Polar metabolites in human SEM leukemia cells treated with the copper chelator BCS, with or without alternative oxidase

SEM is a human B-cell acute lymphoblastic leukemia cell line. Cells engineered to express either a control red fluorescent protein or an alternative oxidase (AOX) were grown for 14 days with vehicle or 50 µM bathocuproinedisulfonic acid (BCS), a copper chelator. Copper is required by cytochrome c oxidase (complex IV), so copper depletion can impair respiration. AOX passes electrons from ubiquinol directly to oxygen, bypassing complexes III and IV, which keeps ubiquinone available for enzymes such as dihydroorotate dehydrogenase in pyrimidine synthesis.

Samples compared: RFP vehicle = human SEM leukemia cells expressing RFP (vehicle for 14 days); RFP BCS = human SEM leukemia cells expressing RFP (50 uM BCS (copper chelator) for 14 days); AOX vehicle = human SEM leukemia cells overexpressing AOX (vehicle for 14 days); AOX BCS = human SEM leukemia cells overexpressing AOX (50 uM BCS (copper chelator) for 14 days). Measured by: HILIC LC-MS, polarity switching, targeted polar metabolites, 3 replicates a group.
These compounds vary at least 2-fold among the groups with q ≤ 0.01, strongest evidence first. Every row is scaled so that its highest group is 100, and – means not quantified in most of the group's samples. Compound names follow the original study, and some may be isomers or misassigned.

Ureidosuccinic acid  RFP vehicle = 11, RFP BCS = 100, AOX vehicle = <1, AOX BCS = 2
Dihydroorotic acid  RFP vehicle = 11, RFP BCS = 100, AOX vehicle = <1, AOX BCS = 2
Phosphoethanolamine  RFP vehicle = 4, RFP BCS = 100, AOX vehicle = 4, AOX BCS = 18
Glycerol 3-phosphate  RFP vehicle = 18, RFP BCS = 100, AOX vehicle = 15, AOX BCS = 35
IMP  RFP vehicle = 21, RFP BCS = 100, AOX vehicle = 27, AOX BCS = 71
GMP  RFP vehicle = 20, RFP BCS = 100, AOX vehicle = 18, AOX BCS = 19
Citric acid  RFP vehicle = 95, RFP BCS = 24, AOX vehicle = 100, AOX BCS = 79
UDP-GlcNAc  RFP vehicle = 97, RFP BCS = 32, AOX vehicle = 100, AOX BCS = 64
Aspartic acid  RFP vehicle = 100, RFP BCS = 32, AOX vehicle = 98, AOX BCS = 61
Sedoheptulose 7-phosphate  RFP vehicle = 29, RFP BCS = 100, AOX vehicle = 31, AOX BCS = 84
Succinic acid  RFP vehicle = 39, RFP BCS = 100, AOX vehicle = 35, AOX BCS = 39
3-Phosphoglyceric acid  RFP vehicle = 49, RFP BCS = 29, AOX vehicle = 57, AOX BCS = 100
Phosphoenolpyruvic acid  RFP vehicle = 50, RFP BCS = 28, AOX vehicle = 69, AOX BCS = 100
CDP-choline  RFP vehicle = 30, RFP BCS = 100, AOX vehicle = 26, AOX BCS = 89
Fructose 6-phosphate or Glucose 1-phosphate  RFP vehicle = 35, RFP BCS = 100, AOX vehicle = 35, AOX BCS = 71
AMP  RFP vehicle = 33, RFP BCS = 100, AOX vehicle = 23, AOX BCS = 28
Cystathionine  RFP vehicle = 88, RFP BCS = 38, AOX vehicle = 100, AOX BCS = 60
GDP  RFP vehicle = 58, RFP BCS = 100, AOX vehicle = 43, AOX BCS = 48
UTP  RFP vehicle = 100, RFP BCS = 32, AOX vehicle = 91, AOX BCS = 82
CTP  RFP vehicle = 100, RFP BCS = 34, AOX vehicle = 93, AOX BCS = 81
cis-Aconitic acid  RFP vehicle = 100, RFP BCS = 33, AOX vehicle = 96, AOX BCS = 77
DHAP  RFP vehicle = 42, RFP BCS = 83, AOX vehicle = 47, AOX BCS = 100
Glyceraldehyde 3-phosphate  RFP vehicle = 42, RFP BCS = 83, AOX vehicle = 47, AOX BCS = 100
UMP  RFP vehicle = 48, RFP BCS = 100, AOX vehicle = 39, AOX BCS = 27
2-Oxoglutaric acid  RFP vehicle = 100, RFP BCS = 38, AOX vehicle = 98, AOX BCS = 74
3-Methyl-2-oxovaleric acid  RFP vehicle = 96, RFP BCS = 42, AOX vehicle = 100, AOX BCS = 76
CMP  RFP vehicle = 62, RFP BCS = 100, AOX vehicle = 56, AOX BCS = 48

In control cells, BCS raises the pyrimidine intermediates ureidosuccinic (carbamoyl aspartic) acid and dihydroorotic acid about ninefold, while aspartate, UTP, CTP, citrate and 2-oxoglutarate fall. This pattern fits a respiratory block that limits aspartate supply and dihydroorotate oxidation. In AOX-expressing cells given BCS, these intermediates stay near vehicle levels, aspartate is partly restored, and UTP and CTP are largely restored.